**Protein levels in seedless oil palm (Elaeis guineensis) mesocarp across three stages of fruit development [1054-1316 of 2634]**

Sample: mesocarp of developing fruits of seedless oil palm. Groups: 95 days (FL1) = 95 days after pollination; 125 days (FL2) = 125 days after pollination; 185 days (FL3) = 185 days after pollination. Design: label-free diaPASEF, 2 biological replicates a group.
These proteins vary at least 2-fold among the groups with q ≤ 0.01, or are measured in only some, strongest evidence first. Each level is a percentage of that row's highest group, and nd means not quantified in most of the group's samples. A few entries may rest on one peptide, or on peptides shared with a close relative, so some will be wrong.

| gene or accession | name | 95 days (FL1) | 125 days (FL2) | 185 days (FL3) |
| --- | --- | --- | --- | --- |
| ncbi_105044352 | XP_019703706.2 uncharacterized protein LOC105044352 isoform X1 | 100 | 26 | 31 |
| ncbi_105037991 | XP_019703487.1 glycine-rich RNA-binding protein RZ1A | 82 | 100 | 28 |
| ncbi_105045718 | XP_010922388.1 coatomer subunit zeta-1 isoform X1 | 100 | 94 | 29 |
| ncbi_105060884 | XP_010943040.1 protein TIC 22, chloroplastic isoform X1 | 33 | 34 | 100 |
| ncbi_105058749 | XP_010940082.1 putative H/ACA ribonucleoprotein complex subunit 1-like protein 1 | 100 | 73 | 26 |
| ncbi_105061410 | XP_010943747.1 mitochondrial import inner membrane translocase subunit TIM8 | 100 | 68 | 35 |
| ncbi_105036292 | XP_010910358.1 (+)-neomenthol dehydrogenase | 42 | 28 | 100 |
| ncbi_105041350 | XP_010916592.1 alpha carbonic anhydrase 7 | 30 | 39 | 100 |
| ncbi_105033216 | XP_010906221.1 phytochrome C | nd | 29 | 100 |
| ncbi_105039511 | XP_010913987.1 hydroquinone glucosyltransferase | nd | 30 | 100 |
| ncbi_105039512 | XP_010913984.1 bifunctional aspartokinase/homoserine dehydrogenase 1, chloroplastic | 32 | 36 | 100 |
| ncbi_105049095 | XP_010926953.1 DNA-damage-repair/toleration protein DRT111, chloroplastic | 100 | 79 | 34 |
| ncbi_105036952 | XP_010910970.1 small heat shock protein, chloroplastic | 32 | 100 | nd |
| ncbi_105033484 | XP_010906615.1 BAG family molecular chaperone regulator 7 | 33 | 59 | 100 |
| ncbi_105042148 | NP_001306837.1 agamous-like MADS-box protein AGL9 homolog | 24 | 51 | 100 |
| ncbi_105043251 | XP_010919027.1 peroxidase 5-like | 100 | 55 | 22 |
| ncbi_105047314 | XP_010924490.1 probable protein arginine N-methyltransferase 1 | 100 | 68 | 33 |
| ncbi_105044951 | XP_010921359.1 polygalacturonase At1g48100 | 20 | 100 | 29 |
| ncbi_105036588 | XP_010910643.2 LOW QUALITY PROTEIN: receptor protein kinase TMK1 | 100 | 71 | 24 |
| ncbi_105047824 | XP_010925218.1 heme oxygenase 1, chloroplastic | 30 | 88 | 100 |
| ncbi_105051566 | XP_010930371.1 uncharacterized protein LOC105051566 | 100 | 65 | 28 |
| ncbi_105037595 | XP_010911541.1 ras-related protein RABC1 | 34 | 31 | 100 |
| ncbi_105061041 | XP_010943275.1 UBP1-associated protein 2A | 94 | 100 | 30 |
| ncbi_105053754 | XP_010933325.1 26S proteasome non-ATPase regulatory subunit 4 homolog isoform X1 | 100 | 35 | 31 |
| ncbi_105043249 | XP_010919025.1 mitochondrial import inner membrane translocase subunit Tim13 | 100 | 66 | 34 |
| ncbi_105049654 | XP_010927685.1 frataxin, mitochondrial isoform X1 | 100 | 70 | 35 |
| ncbi_105035431 | XP_010909283.1 uncharacterized protein LOC105035431 | nd | 30 | 100 |
| ncbi_105038026 | XP_010912004.3 sterol 3-beta-glucosyltransferase UGT80B1 | nd | 33 | 100 |
| ncbi_105046751 | XP_010923746.1 uncharacterized protein LOC105046751 | nd | 31 | 100 |
| ncbi_105042195 | XP_019705092.1 heat stress transcription factor A-2c | 100 | 30 | nd |
| ncbi_105044409 | XP_010920591.1 metallothionein-like protein type 2 | 42 | 29 | 100 |
| ncbi_105047832 | XP_010925231.1 uncharacterized protein At2g34160 | 100 | 47 | 33 |
| ncbi_105043691 | XP_010919653.1 expansin-B5 | 100 | 33 | 87 |
| ncbi_105060078 | XP_010941971.1 endo-1,4-beta-xylanase 1 | 100 | 24 | 44 |
| ncbi_105054431 | XP_010934235.1 uncharacterized protein LOC105054431 | 27 | 100 | 73 |
| ncbi_105032229 | XP_010904950.1 protein ROOT HAIR DEFECTIVE 3 | 21 | 40 | 100 |
| ncbi_105045814 | XP_010922522.1 mitochondrial substrate carrier family protein C | nd | 29 | 100 |
| ncbi_105059865 | XP_010941646.1 myosin-9 isoform X1 | 29 | 31 | 100 |
| ncbi_105046308 | XP_010923171.1 laccase-24 | 46 | 21 | 100 |
| ncbi_105048270 | XP_019707552.1 BURP domain-containing protein 6 | 100 | 28 | nd |
| ncbi_105048050 | XP_010925542.2 protease Do-like 1, chloroplastic | 100 | 90 | 27 |
| ncbi_105051740 | XP_010930631.1 serine carboxypeptidase-like 42 | 81 | 100 | 31 |
| ncbi_105045851 | XP_010922576.1 clathrin heavy chain 1 | 36 | 48 | 100 |
| ncbi_105053566 | XP_010933081.1 cell division cycle protein 48 homolog | 36 | 100 | 96 |
| ncbi_105033050 | XP_010906000.1 arogenate dehydrogenase 2, chloroplastic | 29 | 22 | 100 |
| ncbi_105032982 | XP_010905891.1 putative MO25-like protein At5g47540 isoform X1 | 29 | 32 | 100 |
| ncbi_105047169 | XP_010924278.1 sugar transporter ERD6-like 6 | nd | 29 | 100 |
| ncbi_105045978 | XP_010922741.1 probable chalcone--flavonone isomerase 3 | 100 | 25 | 67 |
| ncbi_105055642 | XP_010935846.1 probable anion transporter 4, chloroplastic isoform X1 | nd | 21 | 100 |
| ncbi_105039267 | XP_010913661.1 LOW QUALITY PROTEIN: NADPH--cytochrome P450 reductase-like | 33 | 60 | 100 |
| ncbi_105034067 | XP_010907390.1 adenine phosphoribosyltransferase 1 | 43 | 35 | 100 |
| ncbi_105034846 | XP_010908457.1 lysM domain-containing GPI-anchored protein 1 | 100 | 62 | 21 |
| ncbi_105045506 | XP_010922112.2 calmodulin-7 | 100 | 52 | 36 |
| ncbi_105061510 | XP_010943875.1 protein TRIGALACTOSYLDIACYLGLYCEROL 4, chloroplastic isoform X1 | 32 | 37 | 100 |
| ncbi_105040030 | XP_019704028.1 ATP-citrate synthase alpha chain protein 2 isoform X1 | 30 | 32 | 100 |
| ncbi_105036301 | XP_010910369.1 SUN domain-containing protein 4 isoform X1 | 100 | 56 | 33 |
| ncbi_105057788 | XP_010938787.1 peroxisomal adenine nucleotide carrier 1 isoform X1 | 23 | 28 | 100 |
| ncbi_105038952 | XP_010913191.1 fasciclin-like arabinogalactan protein 7 | 100 | 33 | 33 |
| ncbi_105053458 | XP_010932918.2 LOW QUALITY PROTEIN: putative vesicle-associated membrane protein 726 | 31 | 52 | 100 |
| ncbi_105051467 | XP_010930239.1 protein FATTY ACID EXPORT 5 | 37 | 31 | 100 |
| ncbi_105061212 | XP_010943498.1 glutathione S-transferase F10 | 100 | 94 | 36 |
| ncbi_105061416 | XP_010943758.1 la protein 1 | 100 | 86 | 37 |
| ncbi_105040082 | XP_010914756.1 S-adenosylmethionine synthase | 35 | 88 | 100 |
| ncbi_105053151 | XP_029123230.1 myosin-binding protein 1 isoform X1 | 33 | 80 | 100 |
| ncbi_105054243 | XP_010934027.1 nascent polypeptide-associated complex subunit alpha-like protein 4 | 100 | 84 | 28 |
| ncbi_105038200 | XP_010912227.1 peroxiredoxin-2E-1, chloroplastic | 34 | 69 | 100 |
| ncbi_105039692 | XP_010914246.1 40S ribosomal protein S11 | 100 | 34 | 68 |
| ncbi_105047668 | XP_010925004.1 transmembrane 9 superfamily member 7 | 33 | 100 | 82 |
| ncbi_105035759 | XP_019702990.1 chloroplastic lipocalin | 80 | 100 | 21 |
| ncbi_105057418 | XP_010938322.2 UDP-glycosyltransferase 91C1 | 34 | 100 | 70 |
| ncbi_105042090 | XP_029119467.1 aldehyde dehydrogenase family 7 member A1 isoform X1 | 36 | 100 | 98 |
| ncbi_105060084 | XP_010941978.1 riboflavin biosynthesis protein PYRD, chloroplastic isoform X1 | 30 | 46 | 100 |
| ncbi_105038201 | XP_010912228.1 histone deacetylase HDT2 | 90 | 100 | 30 |
| ncbi_105038005 | XP_029117484.1 actin-3-like isoform X1 | 36 | 60 | 100 |
| ncbi_105042958 | XP_010918637.1 4-coumarate--CoA ligase-like 1 | 30 | 73 | 100 |
| ncbi_105057669 | XP_010938649.1 hexokinase-3 | 100 | 35 | 91 |
| ncbi_105049539 | XP_010927512.1 probable cadmium/zinc-transporting ATPase HMA1, chloroplastic isoform X1 | 25 | 44 | 100 |
| ncbi_105054153 | XP_010933902.1 ABC transporter B family member 28 isoform X1 | 25 | 26 | 100 |
| ncbi_105035154 | XP_010908904.2 LOW QUALITY PROTEIN: BAG-associated GRAM protein 1-like | nd | 100 | 26 |
| ncbi_105060829 | XP_029116469.1 pectin acetylesterase 8 isoform X1 | 59 | 22 | 100 |
| ncbi_105036762 | XP_010910800.1 AP-1 complex subunit sigma-1 | nd | 26 | 100 |
| ncbi_105050998 | XP_010929545.1 desiccation-related protein PCC13-62 | 24 | 43 | 100 |
| ncbi_105035778 | XP_010909776.1 1,4-dihydroxy-2-naphthoyl-CoA thioesterase 1 | 100 | 26 | 75 |
| ncbi_105057467 | XP_010938384.1 60S ribosomal protein L22-2 | 100 | 78 | 34 |
| ncbi_105038674 | XP_019703365.1 LOW QUALITY PROTEIN: heat shock 70 kDa protein 6, chloroplastic-like | 88 | 100 | 34 |
| ncbi_105060911 | XP_019701476.1 phosphopantothenate--cysteine ligase 2 isoform X4 | 33 | 50 | 100 |
| ncbi_105047340 | XP_010924544.1 notchless protein homolog | nd | 31 | 100 |
| ncbi_105050479 | XP_010928827.2 LOW QUALITY PROTEIN: zinc finger CCCH domain-containing protein 31 | 100 | 66 | 27 |
| ncbi_105038136 | XP_010912146.1 uncharacterized protein LOC105038136 isoform X1 | 37 | 45 | 100 |
| ncbi_105056158 | XP_010936565.1 metal transporter Nramp2 | nd | 30 | 100 |
| ncbi_105057016 | XP_010937744.1 calcium-transporting ATPase 4, endoplasmic reticulum-type | 35 | 80 | 100 |
| ncbi_105038581 | XP_010912732.1 probable phosphoribosylformylglycinamidine synthase, chloroplastic/mitochondrial | 31 | 45 | 100 |
| ncbi_105057622 | XP_029124082.1 mitochondrial fission 1 protein A isoform X1 | 100 | 65 | 34 |
| ncbi_105047830 | XP_010925227.1 chaperone protein dnaJ 49 | 26 | 55 | 100 |
| ncbi_105056183 | XP_010936596.1 uncharacterized protein LOC105056183 | 26 | 41 | 100 |
| ncbi_105040837 | XP_010915852.1 peroxisomal fatty acid beta-oxidation multifunctional protein | 25 | 46 | 100 |
| ncbi_105056786 | XP_010937396.1 uncharacterized protein LOC105056786 isoform X1 | 35 | 36 | 100 |
| ncbi_105059802 | XP_010941551.1 60S acidic ribosomal protein P0 | 100 | 74 | 37 |
| ncbi_105051314 | XP_019708176.1 protein RETICULATA-RELATED 1, chloroplastic | 100 | 28 | 48 |
| ncbi_105034134 | XP_010907485.1 uncharacterized protein LOC105034134 | 31 | 35 | 100 |
| ncbi_105059147 | XP_029124493.1 uncharacterized protein LOC105059147 isoform X1 | 100 | 49 | 34 |
| ncbi_105058841 | XP_019710791.1 calmodulin isoform X1 | 32 | 64 | 100 |
| ncbi_105039947 | XP_010914580.1 ATP-citrate synthase beta chain protein 1 isoform X1 | 51 | 35 | 100 |
| ncbi_105055634 | XP_010935833.1 vacuolar protein-sorting-associated protein 37 homolog 1 | 32 | 75 | 100 |
| ncbi_105054034 | XP_010933713.1 beta-fructofuranosidase 1 | 100 | 77 | 26 |
| ncbi_105057476 | XP_010938395.1 beta-glucosidase 22 | 100 | 26 | 85 |
| ncbi_105041435 | XP_010916710.1 cytochrome c oxidase subunit 6b-1 | 100 | 63 | 37 |
| ncbi_105035741 | XP_010909719.1 ferredoxin C 2, chloroplastic | 26 | 100 | nd |
| ncbi_105038509 | XP_029118405.1 multiple organellar RNA editing factor 1, mitochondrial isoform X1 | 100 | 41 | 29 |
| ncbi_105039429 | XP_029118686.1 cinnamoyl-CoA reductase 1-like | 100 | 27 | nd |
| ncbi_105060641 | XP_010942763.1 glycine dehydrogenase (decarboxylating), mitochondrial | 34 | 100 | 97 |
| ncbi_105056402 | XP_010936895.1 THO complex subunit 2 | 100 | 33 | 27 |
| ncbi_105033958 | XP_010907245.1 ubiquitin-conjugating enzyme E2 variant 1C | 32 | 100 | 65 |
| ncbi_105049312 | XP_010927223.1 subtilisin-like protease SBT2.5 | 32 | 31 | 100 |
| ncbi_105051917 | XP_010911056.2 CBS domain-containing protein CBSCBSPB3 | 31 | 41 | 100 |
| ncbi_105046031 | XP_010922816.1 calcium-binding protein CML42 | 36 | 77 | 100 |
| ncbi_105059760 | XP_010941489.2 protein MODIFIER OF SNC1 1 | 100 | 27 | nd |
| ncbi_105051152 | XP_010929766.2 protein transport protein Sec24-like At4g32640 | 35 | 74 | 100 |
| ncbi_105038658 | XP_010912835.1 argininosuccinate synthase, chloroplastic | 37 | 59 | 100 |
| ncbi_105052750 | XP_010931990.1 2-isopropylmalate synthase A | 37 | 62 | 100 |
| ncbi_12079392 | YP_006073105.1 photosystem I assembly protein ycf3 | 100 | 69 | 26 |
| ncbi_105057219 | XP_010938033.1 eukaryotic translation initiation factor 2 subunit beta | 100 | 44 | 30 |
| ncbi_105055052 | XP_010935054.1 translocon-associated protein subunit alpha | 100 | 35 | nd |
| ncbi_105041328 | XP_010916556.1 eukaryotic peptide chain release factor subunit 1-3 | 28 | 67 | 100 |
| ncbi_105041256 | XP_010916440.1 18.1 kDa class I heat shock protein | 24 | 100 | nd |
| ncbi_105059163 | XP_010940688.2 haloacid dehalogenase-like hydrolase domain-containing protein At2g33255 | 45 | 100 | 24 |
| ncbi_105054636 | XP_010934501.1 light-harvesting complex-like protein 3 isotype 1, chloroplastic | 96 | 100 | 33 |
| ncbi_105051571 | XP_010930382.1 protein TRIGALACTOSYLDIACYLGLYCEROL 5, chloroplastic | 34 | 37 | 100 |
| ncbi_105048281 | XP_010925847.1 ras-related protein Rab7 | 100 | 25 | 42 |
| ncbi_105052636 | XP_010931811.1 tryptophan synthase beta chain 1 | 37 | 47 | 100 |
| ncbi_105045148 | XP_010921618.1 probable acyl-CoA dehydrogenase IBR3 | 29 | 46 | 100 |
| ncbi_105037637 | XP_010911579.1 uncharacterized protein LOC105037637, partial | 34 | 54 | 100 |
| ncbi_105046507 | XP_010923399.1 fatty-acid-binding protein 1 | 43 | 36 | 100 |
| ncbi_105039906 | XP_010914528.1 probable prefoldin subunit 2 | 100 | 74 | 36 |
| ncbi_105039213 | XP_010913592.1 probable inactive 2-oxoglutarate-dependent dioxygenase AOP2 | 100 | 85 | 21 |
| ncbi_105055222 | XP_010935288.1 probable galacturonosyltransferase 3 isoform X1 | nd | 29 | 100 |
| ncbi_105038022 | XP_010911995.2 LOW QUALITY PROTEIN: glycerol-3-phosphate acyltransferase 9 | 27 | 45 | 100 |
| ncbi_105047933 | XP_029121268.1 uncharacterized protein LOC105047933 isoform X2 | 34 | 65 | 100 |
| ncbi_105053406 | XP_010932834.1 ATP sulfurylase 1, chloroplastic | nd | 29 | 100 |
| ncbi_105042577 | XP_010918164.1 glutathione S-transferase F11 | 100 | 80 | 31 |
| ncbi_105045397 | XP_010921962.1 glutathione synthetase, chloroplastic isoform X1 | 31 | 42 | 100 |
| ncbi_105032226 | XP_010904912.1 uncharacterized protein At4g28440 | 100 | 71 | 22 |
| ncbi_105045886 | XP_010922618.1 protein FLC EXPRESSOR | 32 | 100 | 98 |
| ncbi_105049122 | XP_010926983.1 aspartyl protease AED3-like | 28 | 100 | 55 |
| ncbi_105049560 | XP_010927551.1 28 kDa ribonucleoprotein, chloroplastic | 100 | 96 | 38 |
| ncbi_105045841 | XP_010922565.1 UPF0051 protein in atpA 3'region | 34 | 37 | 100 |
| ncbi_105033909 | XP_010907187.1 alpha-1,3/1,6-mannosyltransferase ALG2 | nd | 29 | 100 |
| ncbi_105058237 | XP_010939415.1 zeaxanthin epoxidase, chloroplastic | nd | 31 | 100 |
| ncbi_105034542 | XP_010908052.1 uncharacterized protein LOC105034542 isoform X1 | 85 | 29 | 100 |
| ncbi_105052127 | XP_010931139.1 uncharacterized protein At5g03900, chloroplastic | 33 | 44 | 100 |
| ncbi_105041682 | XP_010916977.1 uncharacterized oxidoreductase At4g09670 | 72 | 100 | 32 |
| ncbi_105058487 | XP_010939739.1 protein CURVATURE THYLAKOID 1D, chloroplastic | 100 | 41 | 22 |
| ncbi_105052492 | XP_010931621.1 electron transfer flavoprotein subunit alpha, mitochondrial isoform X1 | 37 | 57 | 100 |
| ncbi_105049379 | XP_010927302.1 uncharacterized protein At2g39795, mitochondrial | 100 | 73 | 37 |
| ncbi_105056492 | XP_010937011.1 protein NRT1/ PTR FAMILY 8.3 | 32 | 34 | 100 |
| ncbi_105046228 | XP_010923043.1 thylakoid ADP,ATP carrier protein, chloroplastic | 23 | 33 | 100 |
| ncbi_105046456 | XP_010923356.1 probable homogentisate phytyltransferase 2, chloroplastic | 53 | 24 | 100 |
| ncbi_105055525 | XP_010935693.3 uncharacterized protein LOC105055525 | 100 | 30 | nd |
| ncbi_105034783 | XP_010908363.1 uncharacterized protein LOC105034783 | 100 | 35 | 70 |
| ncbi_105036140 | XP_019703112.1 double-stranded RNA-binding protein 1 isoform X1 | 84 | 100 | 31 |
| ncbi_105043305 | XP_010919104.1 receptor-like protein kinase HERK 1 | 66 | 30 | 100 |
| ncbi_105046758 | XP_010923770.1 actin-depolymerizing factor isoform X1 | 27 | 90 | 100 |
| ncbi_105055914 | XP_010936242.1 uncharacterized protein LOC105055914 | nd | 100 | 31 |
| ncbi_105043721 | XP_010919688.1 cationic amino acid transporter 9, chloroplastic | 44 | 23 | 100 |
| ncbi_105033638 | XP_010906824.1 uncharacterized oxidoreductase At1g06690, chloroplastic | 38 | 82 | 100 |
| ncbi_105048511 | XP_010926163.1 aldehyde dehydrogenase family 2 member C4 | 30 | 66 | 100 |
| ncbi_105037431 | XP_019703374.1 LOW QUALITY PROTEIN: subtilisin-like protease SBT1.9 | 100 | 72 | 30 |
| ncbi_105049859 | XP_010927934.1 uncharacterized protein LOC105049859 isoform X1 | 100 | 33 | 34 |
| ncbi_105041016 | XP_010916100.1 aspartic proteinase oryzasin-1 isoform X1 | 100 | 36 | 43 |
| ncbi_105052482 | XP_019708601.2 peptide chain release factor APG3, chloroplastic isoform X1 | 25 | 47 | 100 |
| ncbi_105047493 | XP_010924733.1 pathogen-related protein isoform X1 | 31 | 100 | nd |
| ncbi_105052525 | XP_010931658.1 UDP-glucuronic acid decarboxylase 2 | 33 | 62 | 100 |
| ncbi_105060581 | XP_010942657.1 LOW QUALITY PROTEIN: protein CURVATURE THYLAKOID 1D, chloroplastic | 100 | 67 | 33 |
| ncbi_105036717 | XP_010910760.1 1-deoxy-D-xylulose 5-phosphate reductoisomerase, chloroplastic, partial | 30 | 41 | 100 |
| ncbi_105046578 | XP_010923507.1 LOW QUALITY PROTEIN: RNA-binding protein 47 | 100 | 76 | 36 |
| ncbi_105060894 | XP_010943053.1 non-specific lipid-transfer protein-like 1 | 38 | 48 | 100 |
| ncbi_105060661 | XP_029116439.1 elongation factor 1-delta 1 | 100 | 78 | 38 |
| ncbi_105041129 | XP_010916257.1 fructose-bisphosphate aldolase 1, chloroplastic | 37 | 79 | 100 |
| ncbi_105050165 | XP_010928377.1 protein TIC 21, chloroplastic isoform X1 | 46 | 27 | 100 |
| ncbi_109506262 | XP_019708333.1 uncharacterized protein LOC109506262 | 100 | 42 | 38 |
| ncbi_105045744 | XP_010922430.1 phytochrome-associated serine/threonine-protein phosphatase | 35 | 100 | 80 |
| ncbi_105034443 | XP_029117467.1 serine carboxypeptidase 1 | 100 | 71 | 33 |
| ncbi_105032151 | XP_010904820.1 probable glutathione S-transferase GSTF1 | 49 | 38 | 100 |
| ncbi_105048300 | XP_010925875.1 peroxisomal fatty acid beta-oxidation multifunctional protein | 36 | 47 | 100 |
| ncbi_105035651 | XP_010909578.1 amidophosphoribosyltransferase, chloroplastic | 34 | 50 | 100 |
| ncbi_105053046 | XP_010932352.1 40S ribosomal protein SA | 100 | 47 | 33 |
| ncbi_105034682 | XP_010908222.1 peroxidase 3 | 100 | 73 | 37 |
| ncbi_105049713 | XP_019708007.1 glutamic acid-rich protein isoform X1 | 100 | 47 | 28 |
| ncbi_105047120 | XP_010924233.1 conserved oligomeric Golgi complex subunit 5 | 30 | 82 | 100 |
| ncbi_105038783 | XP_010912986.1 protein NBR1 homolog | 33 | 38 | 100 |
| ncbi_105049218 | XP_010927098.1 uncharacterized protein PHLOEM PROTEIN 2-LIKE A4 | 28 | 86 | 100 |
| ncbi_105056624 | XP_019710069.1 methyltransferase-like protein 7A | 31 | 42 | 100 |
| ncbi_105032407 | XP_019705824.1 uncharacterized protein LOC105032407 | 100 | 55 | 34 |
| ncbi_105033832 | XP_010907071.1 UDP-glucuronic acid decarboxylase 6 | 34 | 72 | 100 |
| ncbi_105059435 | XP_010941028.1 uncharacterized protein LOC105059435 | 34 | 57 | 100 |
| ncbi_105045463 | XP_010922052.1 10 kDa chaperonin, mitochondrial isoform X1 | 100 | 65 | 37 |
| ncbi_105046657 | XP_010923614.2 LOW QUALITY PROTEIN: presenilin-like protein At2g29900 | nd | 30 | 100 |
| ncbi_105057164 | XP_010937957.1 PRA1 family protein B3 | 100 | 30 | 68 |
| ncbi_105050749 | XP_010929184.1 probable steroid-binding protein 3 | 100 | 63 | 34 |
| ncbi_105056200 | XP_010936615.1 uncharacterized protein LOC105056200 | 100 | 56 | 30 |
| ncbi_105042586 | XP_010918174.1 coiled-coil domain-containing protein 124 isoform X1 | 100 | 60 | 27 |
| ncbi_105050632 | XP_010929026.1 protein FERTILITY RESTORER RF2, mitochondrial | 100 | 96 | 31 |
| ncbi_105039636 | XP_010914150.1 NADPH--cytochrome P450 reductase | 36 | 100 | 98 |
| ncbi_105051280 | XP_010929928.1 cytochrome P450 71A1 | 100 | 87 | 33 |
| ncbi_105035984 | XP_010910012.1 chalcone--flavonone isomerase | 100 | 73 | 35 |
| ncbi_105060109 | XP_010942023.1 succinate dehydrogenase [ubiquinone] flavoprotein subunit, mitochondrial | 38 | 77 | 100 |
| ncbi_105055950 | XP_010936296.1 DNA (cytosine-5)-methyltransferase 1B | nd | 100 | 35 |
| ncbi_105053865 | XP_010933483.1 uncharacterized protein LOC105053865 | 32 | 61 | 100 |
| ncbi_105040320 | XP_010915108.1 uncharacterized protein LOC105040320 isoform X1 | 38 | 55 | 100 |
| ncbi_105054822 | XP_010934725.1 V-type proton ATPase subunit F | 100 | 52 | 31 |
| ncbi_105035419 | XP_010909268.1 sm-like protein LSM2 isoform X1 | 100 | 32 | 32 |
| ncbi_105057289 | XP_010938162.1 S-adenosylmethionine synthase | 41 | 100 | 27 |
| ncbi_105060587 | XP_010942665.1 bystin | 100 | 39 | 92 |
| ncbi_105053823 | XP_010933427.1 oligopeptide transporter 4 | nd | 100 | 34 |
| ncbi_105058993 | XP_010940406.1 protein ABCI7, chloroplastic | 32 | 77 | 100 |
| ncbi_105052710 | XP_010931932.1 glutathione synthetase, chloroplastic | 27 | 47 | 100 |
| ncbi_105051921 | XP_019708338.1 CBS domain-containing protein CBSCBSPB3 | nd | 31 | 100 |
| ncbi_105050121 | XP_010928311.1 putative chloride channel-like protein CLC-g | 28 | 100 | 70 |
| ncbi_105046573 | XP_029118689.1 nudix hydrolase 20, chloroplastic isoform X1 | nd | 32 | 100 |
| ncbi_105058645 | XP_010939927.1 alpha/beta hydrolase domain-containing protein WAV2 isoform X1 | nd | 29 | 100 |
| ncbi_105036111 | XP_010910154.1 ARF guanine-nucleotide exchange factor GNOM | 30 | 66 | 100 |
| ncbi_105033674 | XP_010906869.1 probable WRKY transcription factor 4 | 100 | 61 | 27 |
| ncbi_105036144 | XP_010910192.1 protein FRIGIDA | 100 | 57 | 29 |
| ncbi_105042587 | XP_010918176.1 UPF0548 protein At2g17695 isoform X1 | nd | 24 | 100 |
| ncbi_105055805 | XP_010936102.1 beta-adaptin-like protein C | 35 | 52 | 100 |
| ncbi_105044681 | XP_010920972.1 nitrilase-like protein 2 isoform X1 | 37 | 60 | 100 |
| ncbi_105057473 | XP_019710357.1 mitochondrial zinc maintenance protein 1, mitochondrial | 100 | 77 | 24 |
| ncbi_105056381 | XP_010936858.1 LOW QUALITY PROTEIN: putative 3,4-dihydroxy-2-butanone kinase | 39 | 90 | 100 |
| ncbi_105045328 | XP_010921867.1 probable calcium-transporting ATPase 8, plasma membrane-type | 25 | 25 | 100 |
| ncbi_105043031 | XP_010918725.1 mitochondrial inner membrane protease subunit 2 isoform X1 | 63 | 36 | 100 |
| ncbi_105042885 | XP_010918546.1 tubulin beta chain | 100 | 84 | 29 |
| ncbi_105059573 | XP_010941214.1 ribose-phosphate pyrophosphokinase 1 | 34 | 100 | 88 |
| ncbi_105047897 | XP_010925323.1 coatomer subunit beta'-1 isoform X1 | 34 | 52 | 100 |
| ncbi_105041729 | XP_010917039.1 60S ribosomal protein L7-2 | 30 | 64 | 100 |
| ncbi_105042909 | NP_001290534.1 probable aquaporin PIP1-2 | 100 | 47 | 37 |
| ncbi_105042420 | XP_010917920.1 replication factor C subunit 1 isoform X1 | 100 | 76 | 35 |
| ncbi_105054633 | XP_010934499.1 heavy metal-associated isoprenylated plant protein 39 | 100 | 39 | 37 |
| ncbi_105040741 | XP_029120230.1 LOW QUALITY PROTEIN: pentatricopeptide repeat-containing protein At1g77170, mitochondrial | nd | 31 | 100 |
| ncbi_105041300 | XP_010916509.1 peptidyl-prolyl cis-trans isomerase FKBP17-2, chloroplastic | 100 | 33 | nd |
| ncbi_105037786 | XP_010911712.2 beta-galactosidase 6 | 63 | 100 | 30 |
| ncbi_105040381 | XP_010915173.1 17.3 kDa class II heat shock protein | 30 | 100 | nd |
| ncbi_105058086 | XP_010939180.1 glycine-rich RNA-binding protein blt801 | 100 | 81 | 37 |
| ncbi_105047061 | XP_019706671.1 uncharacterized protein LOC105047061 | 49 | 100 | 31 |
| ncbi_105054654 | XP_010934529.1 uncharacterized protein LOC105054654 | 100 | 36 | nd |
| ncbi_105056818 | XP_010937446.1 50S ribosomal protein L29, chloroplastic | 100 | 52 | 33 |
| ncbi_105041250 | XP_010916433.1 probable leucine-rich repeat receptor-like protein kinase At1g68400 | 100 | 26 | nd |
| ncbi_105058158 | XP_010939295.1 probable LRR receptor-like serine/threonine-protein kinase At2g16250 | 40 | 37 | 100 |
| ncbi_105044068 | XP_010920169.1 uncharacterized protein LOC105044068 | 38 | 45 | 100 |
| ncbi_105054409 | XP_019709324.1 60S ribosomal protein L8 | 100 | 35 | 73 |
| ncbi_105046547 | XP_010923462.1 ylmG homolog protein 1-2, chloroplastic | 31 | 47 | 100 |
| ncbi_105051501 | XP_010930285.1 integrin-linked protein kinase 1 isoform X1 | 88 | 100 | 29 |
| ncbi_105045359 | XP_010921912.1 ribosomal RNA-processing protein 17 | 100 | nd | 34 |
| ncbi_105041649 | XP_019704640.1 uncharacterized protein LOC105041649 | 100 | 74 | 33 |
| ncbi_105049538 | XP_010927511.1 probable LRR receptor-like serine/threonine-protein kinase At4g36180 | 31 | 36 | 100 |
| ncbi_105035691 | XP_010909644.1 germin-like protein 5-1 | 100 | 67 | 37 |
| ncbi_105055197 | XP_010935251.1 probable acyl-activating enzyme 1, peroxisomal | 37 | 99 | 100 |
| ncbi_12079448 | YP_006073162.1 hypothetical protein RF1 | nd | 34 | 100 |
| ncbi_105054295 | XP_010934095.3 uncharacterized protein LOC105054295 | 32 | 51 | 100 |
| ncbi_105060548 | XP_010942619.1 switch-associated protein 70 | 30 | 72 | 100 |
| ncbi_105034729 | XP_010908287.1 protein EXPORTIN 1A isoform X1 | 40 | 33 | 100 |
| ncbi_105051727 | XP_010930610.1 protein ACTIVITY OF BC1 COMPLEX KINASE 1, chloroplastic | nd | 32 | 100 |
| ncbi_105050680 | XP_010929093.1 spermidine synthase 1 | 37 | 69 | 100 |
| ncbi_105046303 | XP_010923161.1 chromatin modification-related protein eaf-1 | 100 | 50 | 38 |